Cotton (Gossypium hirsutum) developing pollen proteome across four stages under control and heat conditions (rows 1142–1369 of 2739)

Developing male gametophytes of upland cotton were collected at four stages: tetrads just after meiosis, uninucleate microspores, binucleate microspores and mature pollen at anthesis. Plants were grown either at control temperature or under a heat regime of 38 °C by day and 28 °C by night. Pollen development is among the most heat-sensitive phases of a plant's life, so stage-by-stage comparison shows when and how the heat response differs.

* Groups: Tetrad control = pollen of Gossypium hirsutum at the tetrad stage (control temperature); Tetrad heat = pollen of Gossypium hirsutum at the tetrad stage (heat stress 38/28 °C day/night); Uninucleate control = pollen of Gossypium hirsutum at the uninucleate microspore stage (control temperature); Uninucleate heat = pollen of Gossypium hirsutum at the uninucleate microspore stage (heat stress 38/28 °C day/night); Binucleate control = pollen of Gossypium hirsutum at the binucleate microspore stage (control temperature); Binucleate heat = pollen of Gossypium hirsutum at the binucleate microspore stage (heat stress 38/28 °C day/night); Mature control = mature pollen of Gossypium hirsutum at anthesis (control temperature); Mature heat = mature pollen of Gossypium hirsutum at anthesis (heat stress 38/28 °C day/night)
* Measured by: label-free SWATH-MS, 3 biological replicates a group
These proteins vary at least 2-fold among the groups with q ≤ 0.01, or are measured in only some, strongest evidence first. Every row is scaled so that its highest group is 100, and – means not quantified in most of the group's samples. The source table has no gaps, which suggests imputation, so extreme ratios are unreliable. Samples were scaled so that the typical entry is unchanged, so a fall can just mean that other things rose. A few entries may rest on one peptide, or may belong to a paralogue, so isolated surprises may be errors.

| Id | Description | Tetrad control | Tetrad heat | Uninucleate control | Uninucleate heat | Binucleate control | Binucleate heat | Mature control | Mature heat |
| --- | --- | --- | --- | --- | --- | --- | --- | --- | --- |
| LOC107917857 | Septum site-determining protein minD homolog, chloroplastic | 92 | 100 | 45 | 47 | 42 | 48 | 12 | 43 |
| LOC107897416 | Oligouridylate-binding protein 1B isoform X1 | 100 | 66 | 57 | 46 | 34 | 29 | 12 | 17 |
| LOC107912776 | Uncharacterized protein | 100 | 73 | 35 | 38 | 21 | 26 | 17 | 9 |
| psbE | Cytochrome b559 subunit alpha | 9 | 3 | 4 | 9 | 6 | 5 | 33 | 100 |
| LOC107923196 | Desiccation-related protein PCC13-62 | 10 | 5 | 45 | 28 | 100 | 62 | 6 | 15 |
| LOC107912303 | Uncharacterized protein | 36 | 12 | 58 | 35 | 96 | 87 | 100 | 92 |
| LOC107930239 | START domain-containing protein | 5 | 5 | 10 | 15 | 41 | 100 | 14 | 16 |
| LOC107945797 | 3-dehydroquinate synthase | 89 | 74 | 60 | 83 | 100 | 70 | 21 | 18 |
| LOC107927755 | 26S proteasome non-ATPase regulatory subunit 1 homolog | 34 | 100 | 87 | 92 | 68 | 61 | 10 | 10 |
| LOC107939818 | Calnexin homolog | 34 | 100 | 69 | 89 | 18 | 29 | 19 | 21 |
| A0A1U8L0L3 |  | 100 | 79 | 50 | 55 | 22 | 13 | 40 | 51 |
| LOC107955387 | Cytochrome b561 and DOMON domain-containing protein | 8 | 13 | 6 | 14 | 32 | 26 | 100 | 72 |
| LOC107936009 | 4-coumarate--CoA ligase-like 7 | 6 | 10 | 4 | 5 | 24 | 48 | 100 | 96 |
| LOC107909294 | DUF1421 domain-containing protein | 100 | 67 | 91 | 40 | 22 | 9 | 17 | 21 |
| A0A1U8HXK7 |  | 2 | 9 | 100 | 76 | 8 | 15 | 24 | 14 |
| LOC107922257 | AT-rich interactive domain-containing protein 5 isoform X1 | 100 | 96 | 60 | 56 | 24 | 25 | 8 | 16 |
| LOC107930242 | Protein ASPARTIC PROTEASE IN GUARD CELL 1 | 92 | 37 | 100 | 47 | 78 | 54 | 10 | 23 |
| LOC107899476 | S-adenosylmethionine synthase | 3 | 11 | 11 | 12 | 5 | 8 | 77 | 100 |
| LOC107957790 | Uncharacterized protein isoform X1 | 7 | 6 | 5 | 7 | 4 | 6 | 55 | 100 |
| LOC107961287 | UPF0098 protein CPn_0877/CP_0992/CPj0877/CpB0906 | 5 | 7 | 7 | 1 | 10 | 10 | 100 | 8 |
| LOC107890561 | Endochitinase EP3 | 11 | 4 | 100 | 67 | 57 | 13 | 10 | 4 |
| LOC107954384 | Uncharacterized protein isoform X1 | 14 | 4 | 21 | 22 | 100 | 51 | 22 | 11 |
| LOC107928919 | Vacuolar-sorting receptor 3 isoform X2 | 13 | 28 | 13 | 18 | 21 | 17 | 94 | 100 |
| LOC107922592 | Probable ATP synthase 24 kDa subunit, mitochondrial | 42 | 18 | 14 | 10 | 45 | 30 | 100 | 88 |
| A0A1U8NKP2 |  | 19 | 26 | 26 | 38 | 48 | 53 | 100 | 99 |
| LOC107891681 | Late embryogenesis abundant protein D-7 isoform X2 | 2 | 5 | 5 | 7 | 17 | 18 | 84 | 100 |
| LOC107905081 | Uncharacterized protein isoform X2 | 13 | 10 | 5 | 14 | 5 | 4 | 100 | 5 |
| LOC107922216 | Pentatricopeptide repeat-containing protein At1g80270, mitochondrial | 19 | 100 | 13 | 12 | 23 | 23 | 3 | 4 |
| A0A1U8PAX2 |  | 5 | 21 | 8 | 10 | 14 | 20 | 77 | 100 |
| LOC107949682 | peptide-methionine (S)-S-oxide reductase | 100 | 74 | 72 | 81 | 45 | 49 | 16 | 13 |
| LOC107943944 | transaldolase | 56 | 23 | 100 | 78 | 28 | 24 | 8 | 10 |
| LOC107922065 | Uncharacterized protein | 59 | 33 | 91 | 100 | 25 | 31 | 37 | 12 |
| LOC107922467 | L-ascorbate peroxidase | 100 | 76 | 28 | 20 | 37 | 28 | 9 | 12 |
| LOC107909453 | Ribosome-binding factor PSRP1, chloroplastic | 100 | 67 | 83 | 74 | 44 | 54 | 12 | 22 |
| LOC107908922 | Coiled-coil-helix-coiled-coil-helix domain-containing protein 10, mitochondrial | 100 | 52 | 65 | 39 | 40 | 29 | 18 | 4 |
| LOC107901654 | Protein RRC1-like isoform X1 | 51 | 100 | 63 | 59 | 27 | 28 | 64 | 6 |
| LOC107888492 | NADPH-dependent aldehyde reductase-like protein, chloroplastic | 100 | 65 | 49 | 36 | 36 | 33 | 16 | 17 |
| LOC107958110 | protein-serine/threonine phosphatase | 6 | 8 | 6 | 6 | 26 | 19 | 84 | 100 |
| LOC107936093 | Cell wall / vacuolar inhibitor of fructosidase 1 | 6 | 11 | 17 | 12 | 100 | 59 | 5 | 14 |
| LOC107924065 | DUF538 domain-containing protein | 14 | 3 | 100 | 69 | 6 | 5 | 5 | 3 |
| LOC107892352 | 3'(2'),5'-bisphosphate nucleotidase | 100 | 68 | 63 | 62 | 84 | 85 | 19 | 24 |
| LOC107922621 | Protein TIC 22, chloroplastic | 100 | 72 | 81 | 57 | 49 | 47 | 19 | 16 |
| LOC107888900 | 60S ribosomal protein L14-2 | 100 | 68 | 28 | 25 | 23 | 19 | 21 | 19 |
| LOC107945922 | Germin-like protein | 46 | 17 | 100 | 67 | 69 | 44 | 5 | 10 |
| LOC107944317 | Nuclear transcription factor Y subunit C-1 | 100 | 76 | 66 | 43 | 21 | 19 | 17 | 25 |
| LOC107945141 | DNA-directed RNA polymerases II, IV and V subunit 3 | 100 | 63 | 49 | 30 | 25 | 15 | 11 | 23 |
| LOC107909630 | Deoxynucleoside triphosphate triphosphohydrolase SAMHD1 homolog isoform X1 | 100 | 85 | 4 | 4 | 16 | 10 | 10 | 21 |
| LOC107895672 | glucan endo-1,3-beta-D-glucosidase | 11 | 5 | 4 | 8 | 21 | 20 | 100 | 60 |
| LOC107957621 | Large proline-rich protein BAG6 isoform X1 | 100 | 58 | 73 | 52 | 32 | 23 | 15 | 9 |
| LOC107960079 | Transmembrane emp24 domain-containing protein p24delta9 | 54 | 100 | 84 | 76 | 40 | 23 | 9 | 6 |
| LOC107916059 | Serine/threonine-protein kinase BLUS1 | 91 | 94 | 62 | 100 | 15 | 12 | 40 | 37 |
| LOC107947254 | protein-serine/threonine phosphatase | 100 | 40 | 59 | 39 | 24 | 20 | 9 | 12 |
| CHS5 | Chalcone synthase | 20 | 18 | 73 | 100 | 43 | 18 | 4 | 12 |
| LOC107898014 | Glutamyl-tRNA(Gln) amidotransferase subunit A isoform X3 | 62 | 40 | 41 | 32 | 100 | 45 | 17 | 12 |
| LOC107953056 | fumarate hydratase | 23 | 17 | 25 | 24 | 23 | 26 | 95 | 100 |
| LOC107937771 | Clathrin light chain | 100 | 59 | 18 | 15 | 18 | 10 | 36 | 34 |
| LOC107923008 | Germin-like protein | 75 | 35 | 90 | 60 | 100 | 65 | 15 | 13 |
| LOC107913684 | Bifunctional aspartate aminotransferase and glutamate/aspartate-prephenate aminotransferase | 44 | 37 | 76 | 100 | 49 | 53 | 17 | 19 |
| LOC107928954 | Beta-ureidopropionase | 24 | 14 | 100 | 70 | 49 | 38 | 36 | 38 |
| LOC107922638 | 14-3-3-like protein | 4 | 18 | 49 | 100 | 4 | 5 | 17 | 19 |
| LOC107931704 | Multiple organellar RNA editing factor 1, mitochondrial | 100 | 46 | 20 | 9 | 8 | 10 | 10 | 19 |
| LOC107933236 | Probable acyl-CoA dehydrogenase IBR3 isoform X1 | 16 | 33 | 34 | 58 | 57 | 100 | 81 | 77 |
| LOC107961649 | PHD finger protein ALFIN-LIKE | 75 | 100 | 88 | 68 | 43 | 25 | 4 | 17 |
| LOC107913141 | DNA-binding protein DDB_G0278111 isoform X1 | 100 | 41 | 52 | 43 | 42 | 45 | 12 | 14 |
| LOC107926703 | ribulose-phosphate 3-epimerase | 41 | 20 | 50 | 39 | 100 | 49 | 13 | 12 |
| LOC107953422 | Transmembrane 9 superfamily member | 17 | 35 | 27 | 30 | 35 | 39 | 100 | 89 |
| A0A1U8PMU3 |  | 100 | 48 | 5 | 7 | 4 | 3 | 10 | 22 |
| LOC107915457 | 40S ribosomal protein S27 | 100 | 54 | 56 | 35 | 36 | 27 | 16 | 14 |
| LOC107948874 | diaminopimelate epimerase | 100 | 60 | 67 | 41 | 34 | 30 | 23 | 21 |
| LOC107957991 | ADP-ribosylation factor GTPase-activating protein AGD7 | 100 | 74 | 47 | 61 | 38 | 44 | 14 | 20 |
| LOC107936809 | Protein TIC 40, chloroplastic isoform X1 | 55 | 40 | 100 | 84 | 21 | 24 | 30 | 32 |
| LOC107898537 | Isocitrate dehydrogenase [NAD] regulatory subunit 1, mitochondrial | 26 | 20 | 15 | 16 | 21 | 20 | 100 | 75 |
| A0A1U8JZT1 |  | 16 | 45 | 32 | 58 | 49 | 55 | 100 | 95 |
| LOC107953382 | Scopoletin glucosyltransferase | 4 | 34 | 22 | 38 | 60 | 76 | 100 | 57 |
| LOC107961929 | ATP-dependent Clp protease proteolytic subunit | 79 | 33 | 100 | 67 | 38 | 35 | 16 | 26 |
| LOC107906638 | Large ribosomal subunit protein bL9c | 100 | 82 | 26 | 26 | 17 | 19 | 14 | 10 |
| LOC107910478 | MA3 DOMAIN-CONTAINING TRANSLATION REGULATORY FACTOR 2 isoform X1 | 9 | 4 | 11 | 2 | 9 | 13 | 96 | 100 |
| LOC107947153 | MYG1 protein | 100 | 47 | 77 | 49 | 65 | 38 | 12 | 13 |
| LOC107908705 | monodehydroascorbate reductase (NADH) | 23 | 33 | 28 | 23 | 57 | 62 | 93 | 100 |
| LOC107889646 | Tropinone reductase homolog | 100 | 75 | 85 | 93 | 16 | 8 | 19 | 20 |
| LOC107949894 | Pectinesterase | 4 | 11 | 11 | 7 | 9 | 7 | 87 | 100 |
| LOC107928951 | Probable quinone oxidoreductase | 3 | 8 | 96 | 100 | 33 | 8 | 4 | 6 |
| LOC107896736 | Alpha-soluble NSF attachment protein | 18 | 28 | 14 | 17 | 24 | 36 | 86 | 100 |
| LOC107892032 | Cleavage stimulating factor 64 | 100 | 52 | 25 | 14 | 3 | 7 | 4 | 9 |
| LOC107960408 | Deoxyuridine 5'-triphosphate nucleotidohydrolase | 100 | 50 | 55 | 36 | 7 | 15 | 9 | 11 |
| LOC107946167 | Uncharacterized protein isoform X2 | 69 | 40 | 100 | 74 | 39 | 42 | 14 | 15 |
| LOC107898889 | 3-isopropylmalate dehydratase | 100 | 62 | 88 | 70 | 59 | 47 | 22 | 22 |
| LOC107936909 | Prefoldin subunit 4 | 100 | 41 | 93 | 51 | 33 | 36 | 17 | 21 |
| LOC107959976 | UBX domain-containing protein | 100 | 81 | 55 | 65 | 36 | 29 | 13 | 20 |
| A0A1U8I902 |  | 100 | 71 | 24 | 21 | 26 | 21 | 10 | 13 |
| LOC107893894 | Uncharacterized protein isoform X1 | 100 | 76 | 41 | 37 | 34 | 31 | 17 | 22 |
| LOC107915278 | Calvin cycle protein CP12-3, chloroplastic | 100 | 44 | 37 | 45 | 8 | 6 | 7 | – |
| LOC107957263 | Methyltransferase | 7 | 19 | 12 | 15 | 39 | 29 | 100 | 79 |
| A0A1U8Q057 |  | 100 | 71 | 2 | 19 | 12 | 11 | 12 | 8 |
| LOC107914362 | GLABRA2 expression modulator | 15 | 10 | 10 | 19 | 16 | 26 | 90 | 100 |
| LOC107908662 | Glycine-rich protein 2 | 97 | 52 | 100 | 86 | 28 | 26 | 10 | 14 |
| LOC107953595 | Calnexin homolog | 28 | 100 | 40 | 37 | 15 | 17 | 16 | 13 |
| LOC107910005 | Long-chain-fatty-acid--CoA ligase | 18 | 39 | 39 | 100 | 73 | 92 | 17 | 20 |
| LOC121212221 | Cyclase-like protein 2 | 23 | 24 | 47 | 53 | 67 | 88 | 93 | 100 |
| DET3 | V-type proton ATPase subunit C | 25 | 16 | 41 | 50 | 78 | 84 | 100 | 99 |
| A0A1U8MBL0 |  | 31 | 44 | 88 | 90 | 91 | 100 | 15 | 19 |
| LOC107922743 | peptidylprolyl isomerase | 33 | 26 | 22 | 17 | 19 | 17 | 88 | 100 |
| LOC107938614 | Inosine-5'-monophosphate dehydrogenase | 100 | 73 | 79 | 69 | 47 | 54 | 29 | 24 |
| LOC107936474 | Tryptophan synthase alpha chain isoform X1 | 100 | 81 | 59 | 56 | 30 | 35 | 27 | 22 |
| LOC107891680 | Beta-glucosidase BoGH3B | 6 | 5 | 16 | 9 | 5 | 18 | 100 | 76 |
| LOC107909674 | protein-disulfide reductase | 14 | 42 | 36 | 83 | 82 | 100 | 79 | 92 |
| CAD1 | Cinnamyl alcohol dehydrogenase | 96 | 74 | 83 | 76 | 93 | 100 | 21 | 24 |
| LOC107938235 | L-ascorbate oxidase homolog | 14 | 6 | 100 | 92 | 43 | 26 | 18 | 8 |
| LOC107935483 | Nascent polypeptide-associated complex subunit alpha-like protein 1 | 100 | 55 | 39 | 23 | 31 | 2 | 12 | 14 |
| LOC107945666 | Xaa-Pro aminopeptidase | 22 | 16 | 13 | 16 | 49 | 24 | 100 | 87 |
| LOC107922460 | Localized to the inner membrane of the chloroplast-like | 100 | 91 | 39 | 46 | 16 | 22 | 13 | 14 |
| LOC107924705 | phosphoribosylformylglycinamidine cyclo-ligase | 100 | 58 | 57 | 58 | 88 | 51 | 20 | 23 |
| LOC107919430 | Dynamin-related protein 3A | 24 | 34 | 4 | 11 | 6 | 7 | 19 | 100 |
| LOC107904778 | Protein M7 | 100 | 59 | 10 | 5 | 15 | 12 | 13 | 20 |
| LOC107894206 | Histone H2A | 97 | 100 | 16 | 21 | 11 | 10 | 6 | 6 |
| LOC107927428 | 2-alkenal reductase (NADP(+)-dependent) | 33 | 3 | 5 | 16 | 25 | 32 | 99 | 100 |
| LOC107895299 | Universal stress protein PHOS32 | 91 | 53 | 100 | 61 | 53 | 40 | 15 | 19 |
| LOC107962752 | Elongation factor Ts, mitochondrial | 100 | 82 | 31 | 38 | 4 | 8 | 11 | 16 |
| LOC107922475 | alcohol dehydrogenase | 13 | 4 | 46 | 57 | 100 | 45 | 4 | 6 |
| nad7 | NADH dehydrogenase [ubiquinone] iron-sulfur protein 2 | 11 | 22 | 17 | 33 | 42 | 49 | 100 | 64 |
| LOC107949106 | 26S proteasome regulatory subunit RPN10 | 94 | 55 | 100 | 60 | 36 | 32 | 20 | 10 |
| A0A1U8JT87 |  | 100 | 70 | 64 | 58 | 38 | 45 | 17 | 14 |
| LOC107916256 | Protein transport protein SEC23 | 10 | 33 | 45 | 44 | 48 | 50 | 90 | 100 |
| LOC107904718 | Annexin | 5 | 7 | 39 | 65 | 44 | 99 | 100 | 27 |
| LOC107946067 | U1 small nuclear ribonucleoprotein A-like | 100 | 67 | 44 | 40 | 24 | 19 | 8 | 8 |
| LOC107923442 | Chlorophyll a-b binding protein, chloroplastic | 8 | 11 | 11 | 15 | 16 | 14 | 89 | 100 |
| LOC107919935 | Coatomer subunit gamma | 10 | 24 | 33 | 28 | 90 | 50 | 94 | 100 |
| LOC107894742 | Uncharacterized protein LOC107894742 | 100 | 40 | 42 | 42 | 8 | 9 | 26 | 40 |
| LOC107897148 | Protein maph-9 | 100 | 46 | 25 | 20 | 37 | 17 | 8 | 9 |
| LOC107899050 | Guanine nucleotide-binding protein subunit beta-like protein | 100 | 49 | 53 | 45 | 29 | 33 | 20 | 10 |
| LOC107922329 | Peptidyl-prolyl cis-trans isomerase | 100 | 51 | 65 | 48 | 34 | 30 | 18 | 19 |
| LOC107904386 | ABC transporter I family member 6, chloroplastic | 93 | 49 | 100 | 64 | 46 | 43 | 12 | 32 |
| LOC107908555 | Ras-related protein RABA2a | 87 | 65 | 64 | 100 | 26 | 37 | 20 | 5 |
| LOC107911949 | Peroxisomal membrane protein 11C | 10 | 16 | 44 | 83 | 87 | 98 | 100 | 84 |
| LOC107923819 | Vacuolar proton pump subunit B | 11 | 4 | 8 | 8 | 12 | 14 | 74 | 100 |
| LOC107896872 | Protein SUPPRESSOR OF GENE SILENCING 3 | 100 | 82 | 67 | 38 | 29 | 20 | 16 | 23 |
| LOC107928896 | Bifunctional dihydrofolate reductase-thymidylate synthase | 52 | 74 | 100 | 92 | 50 | 51 | 4 | 25 |
| A0A1U8JT42 |  | 17 | 13 | 29 | 28 | 37 | 36 | 100 | 82 |
| LOC107938468 | 26S proteasome non-ATPase regulatory subunit 2 homolog | 9 | 41 | 40 | 53 | 77 | 100 | 21 | 12 |
| LOC107889232 | Protein STRICTOSIDINE SYNTHASE-LIKE 3 | 18 | 47 | 40 | 100 | 10 | 19 | 4 | 6 |
| A0A1U8ITB1 |  | 53 | 100 | 72 | 74 | 51 | 59 | 17 | 17 |
| LOC107908840 | Large ribosomal subunit protein uL1c | 100 | 79 | 24 | 26 | 19 | 17 | 9 | 8 |
| A0A1U8JW26 |  | 2 | 15 | 20 | 32 | 100 | 100 | 13 | 7 |
| LOC107934980 | Eukaryotic translation initiation factor 3 subunit F | 100 | 74 | 89 | 71 | 52 | 47 | 27 | 24 |
| LOC107886397 | Proteasome subunit beta | 55 | 42 | 100 | 64 | 64 | 65 | 21 | 22 |
| LOC107893116 | Large ribosomal subunit protein uL3c | 100 | 84 | 23 | 31 | 16 | 20 | 7 | 20 |
| LOC107910675 | Probable splicing factor 3A subunit 1 | 100 | 81 | 28 | 5 | 4 | 4 | 13 | 14 |
| LOC107936159 | GLABROUS1 enhancer-binding protein-like | 76 | 100 | 96 | 51 | 56 | 55 | 21 | 8 |
| LOC107909225 | GTP-binding nuclear protein | 100 | 85 | 60 | 73 | 50 | 48 | 27 | 25 |
| LOC107904173 | Dirigent protein | 100 | 57 | 76 | 49 | 45 | 31 | 13 | 15 |
| LOC107910145 | Protein SPIRAL1-like 1 | 100 | 14 | 7 | 7 | 35 | 3 | 4 | 2 |
| LOC107926628 | Xaa-Pro aminopeptidase | 24 | 19 | 40 | 28 | 82 | 47 | 100 | 99 |
| LOC107947000 | Plant UBX domain-containing protein 8 | 100 | 47 | 57 | 34 | 20 | 14 | 32 | 12 |
| LOC107932403 | Ubiquitin receptor RAD23 | 100 | 39 | 38 | 45 | 20 | 23 | 10 | 6 |
| LOC107913836 | Proteasome subunit alpha type | 47 | 26 | 100 | 43 | 33 | 32 | 9 | 6 |
| LOC107898826 | Heat shock cognate 70 kDa protein 2-like | 94 | 100 | 88 | 85 | 33 | 29 | 27 | 14 |
| LOC107891319 | Transcription initiation factor IIB-2 | 100 | 89 | 47 | 61 | 27 | 21 | 12 | 54 |
| LOC107959378 | 60S acidic ribosomal protein P2-1 | 100 | 52 | 56 | 44 | 35 | 35 | 21 | 9 |
| LOC107909217 | NHP2-like protein 1 | 100 | 93 | 60 | 54 | 37 | 36 | 10 | 10 |
| LOC107918431 | Receptor-like kinase LIP2 | 12 | 8 | 3 | 17 | 24 | 22 | 91 | 100 |
| LOC107924457 | NADH dehydrogenase [ubiquinone] 1 alpha subcomplex subunit 9, mitochondrial | 47 | 43 | 27 | 33 | 42 | 47 | 99 | 100 |
| LOC107890591 | Chaperonin CPN60-2, mitochondrial | 90 | 99 | 70 | 100 | 40 | 79 | 27 | 31 |
| LOC107904364 | Large ribosomal subunit protein bL9c | 100 | 59 | 18 | 25 | 14 | 24 | 2 | 29 |
| LOC107905130 | protein-serine/threonine phosphatase | 18 | 7 | 32 | 14 | 91 | 100 | 37 | 29 |
| LOC107897297 | Translocon-associated protein subunit beta | 76 | 100 | 37 | 65 | 7 | 6 | 8 | 9 |
| LOC107924282 | Probable ADP-ribosylation factor GTPase-activating protein AGD8 | 79 | 68 | 25 | 36 | 26 | 25 | 100 | 100 |
| LOC107962691 | Vacuolar protein sorting-associated protein 32 homolog 2 | 36 | 13 | 6 | 8 | 28 | 20 | 100 | 100 |
| LOC107895341 | Far upstream element-binding protein 1 | 100 | 60 | 53 | 26 | 13 | 13 | 8 | 16 |
| LOC107950772 | RNA polymerase II transcriptional coactivator KELP | 100 | 55 | 30 | 26 | 4 | 10 | 14 | 16 |
| LOC107920028 | Protein MODIFIER OF SNC1 11 isoform X1 | 100 | 55 | 39 | 32 | 25 | 16 | 9 | 6 |
| LOC107910960 | Ferredoxin-2, mitochondrial | 35 | 21 | 29 | 27 | 26 | 41 | 87 | 100 |
| A0A1U8NDC3 |  | 31 | 60 | 69 | 100 | 63 | 99 | 31 | 7 |
| LOC107897861 | Glutaredoxin-C4 | 51 | 50 | 16 | 30 | 45 | 53 | 91 | 100 |
| LOC107905065 | GEM-like protein 1 | 76 | 52 | 72 | 54 | 100 | 98 | 31 | 6 |
| LOC107933243 | Ribosomal protein L19 | 28 | 100 | 14 | 33 | 31 | 37 | 11 | 5 |
| LOC107887089 | Uncharacterized protein LOC107887089 | 43 | 33 | 28 | 32 | 38 | 39 | 100 | 95 |
| LOC107925642 | 1,4-alpha-glucan branching enzyme | 14 | 38 | 48 | 57 | 68 | 71 | 86 | 100 |
| LOC107960303 | Acetyltransferase component of pyruvate dehydrogenase complex | 25 | 23 | 33 | 27 | 30 | 27 | 92 | 100 |
| A0A1U8KBF7 |  | 100 | 62 | 68 | 58 | 46 | 47 | 24 | 27 |
| LOC107924113 | Nuclear transport factor 2 | 100 | 74 | 37 | 26 | 13 | 14 | 7 | 31 |
| A0A1U8J2F9 |  | 6 | 10 | 24 | 34 | 6 | 77 | 54 | 100 |
| LOC107918776 | Phosphoglycerate mutase family protein | 6 | 7 | 10 | 12 | 30 | 28 | 100 | 68 |
| LOC107916575 | Stomatin-like protein 2, mitochondrial | 100 | 55 | 46 | 43 | 17 | 21 | 17 | 33 |
| LOC107943527 | ornithine carbamoyltransferase | 57 | 65 | 100 | 84 | 46 | 50 | 30 | 30 |
| LOC107956342 | Auxin-induced in root cultures protein 12 | 12 | 13 | 11 | 8 | 56 | 55 | 100 | 62 |
| LOC107941414 | FGGY carbohydrate kinase domain-containing protein | 30 | 9 | 77 | 57 | 68 | 50 | 98 | 100 |
| A0A1U8JA90 |  | 22 | 53 | 100 | 90 | 86 | 77 | 30 | 44 |
| A0A1U8IZ48 |  | 100 | 57 | 67 | 48 | 26 | 19 | 16 | 9 |
| LOC107950209 | Acyl-coenzyme A thioesterase 13 | 28 | 16 | 86 | 65 | 55 | 79 | 93 | 100 |
| A0A1U8IQH7 |  | 14 | 13 | 24 | 34 | 44 | 45 | 100 | 86 |
| LOC107907044 | 3-oxoacyl-[acyl-carrier-protein] reductase FabG | 29 | 20 | 25 | 24 | 72 | 71 | 92 | 100 |
| LOC107909565 | Caffeoylshikimate esterase | 10 | 17 | 14 | 17 | 6 | 51 | 100 | 90 |
| LOC107886579 | Polygalacturonase 1 beta-like protein 3 | 13 | 11 | 3 | 12 | 100 | 60 | 24 | 12 |
| LOC107952954 | Dynamin-related protein 1B isoform X1 | 7 | 7 | 12 | 11 | 14 | 20 | 96 | 100 |
| LOC107947202 | Cytochrome b5-like isoform X1 | 18 | 19 | 51 | 32 | 100 | 69 | 15 | 15 |
| LOC107924445 | Eukaryotic peptide chain release factor GTP-binding subunit ERF3A isoform X1 | 14 | 14 | 30 | 44 | 77 | 100 | 29 | 22 |
| A0A1U8N6U4 |  | 90 | 100 | 71 | 88 | 50 | 37 | 25 | 25 |
| A0A1U8IS85 |  | 18 | 45 | 23 | 21 | 85 | 68 | 100 | 89 |
| A0A1U8HN51 |  | 7 | 7 | 5 | 7 | 100 | 4 | 11 | 26 |
| KCS7 | 3-ketoacyl-CoA synthase | 6 | 8 | 10 | 22 | 59 | 100 | 24 | 18 |
| LOC107916277 | Two-component response regulator ARR17 | 100 | 40 | 98 | 100 | 16 | 16 | 48 | 48 |
| LOC107914889 | Stem-specific protein TSJT1 | 35 | 25 | 45 | 34 | 42 | 40 | 96 | 100 |
| LOC107957589 | Floral homeotic protein PMADS 1-like | 65 | 70 | 100 | 58 | 30 | 43 | 8 | 19 |
| LOC107892181 | Cytochrome c1-2, heme protein, mitochondrial isoform X1 | 25 | 27 | 28 | 27 | 50 | 39 | 96 | 100 |
| LOC107933578 | AT-hook motif nuclear-localized protein | 100 | 90 | 65 | 67 | 16 | 9 | 33 | 25 |
| LOC107888517 | DNA repair RAD52-like protein 2, chloroplastic isoform X1 | 100 | 63 | 76 | 68 | 52 | 39 | 7 | 5 |
| LOC107948549 | Alpha-mannosidase | 43 | 34 | 38 | 32 | 100 | 58 | 26 | 17 |
| LOC107905675 | Short-chain dehydrogenase/reductase SDRA isoform X1 | 36 | 26 | 43 | 47 | 34 | 51 | 97 | 100 |
| A0A1U8HNK4 |  | 10 | 8 | 7 | 7 | 14 | 12 | 95 | 100 |
| LOC107936572 | Gamma carbonic anhydrase 1, mitochondrial | 58 | 30 | 25 | 23 | 40 | 40 | 97 | 100 |
| LOC107895001 | Translation initiation factor eIF2B subunit epsilon | 14 | 53 | 34 | 26 | 100 | 96 | 88 | 65 |
| LOC107957961 | 50S ribosomal protein L31 | 100 | 66 | 33 | 30 | 15 | 7 | 19 | 16 |
| LOC107928605 | Eukaryotic translation initiation factor 3 subunit B | 19 | 100 | 43 | 25 | 59 | 50 | 88 | 80 |
| LOC107943288 | RNA helicase | 100 | 96 | 79 | 69 | 24 | 33 | 24 | 28 |
| A0A1U8JAB0 |  | 100 | 56 | 13 | 26 | 20 | 20 | 38 | 30 |
| LOC107923172 | CDGSH iron-sulfur domain-containing protein NEET | 6 | 16 | 24 | 28 | 31 | 100 | 58 | 74 |
| A0A1U8P6Q7 |  | 19 | 12 | 17 | 24 | 20 | 32 | 100 | 88 |
| LOC107919778 | Elongation factor 2 | 41 | 56 | 100 | 71 | 69 | 57 | 11 | 20 |
| LOC107909466 | Proteasome subunit alpha type | 100 | 41 | 84 | 94 | 100 | 64 | 8 | 13 |
| LOC107893361 | Thiol protease aleurain | 20 | 3 | 17 | 17 | 100 | 45 | 7 | 17 |
| LOC107920641 | Cell division protein FtsZ homolog 1, chloroplastic | 100 | 50 | 57 | 52 | 31 | 23 | 10 | 12 |
| A0A1U8K420 |  | 38 | 87 | 93 | 100 | 70 | 66 | 22 | 10 |
| LOC107946478 | 2-alkenal reductase (NADP(+)-dependent) isoform X2 | 5 | 3 | 100 | 46 | 58 | 23 | 4 | 12 |
| EF1A2 | Elongation factor 1-alpha | 60 | 100 | 29 | 58 | 14 | 20 | 13 | 10 |
| A0A1U8IPV1 |  | 9 | 19 | 27 | 15 | 86 | 100 | 51 | 52 |
| LOC107949505 | 2-C-methyl-D-erythritol 2,4-cyclodiphosphate synthase | 100 | 64 | 80 | 76 | 46 | 44 | 19 | 12 |
| LOC107932088 | 2-oxoglutarate-Fe(II) type oxidoreductase hxnY isoform X1 | 7 | 5 | 19 | 25 | 81 | 100 | 40 | 80 |
| cob | Cytochrome b | 9 | 18 | 15 | 29 | 46 | 52 | 100 | 80 |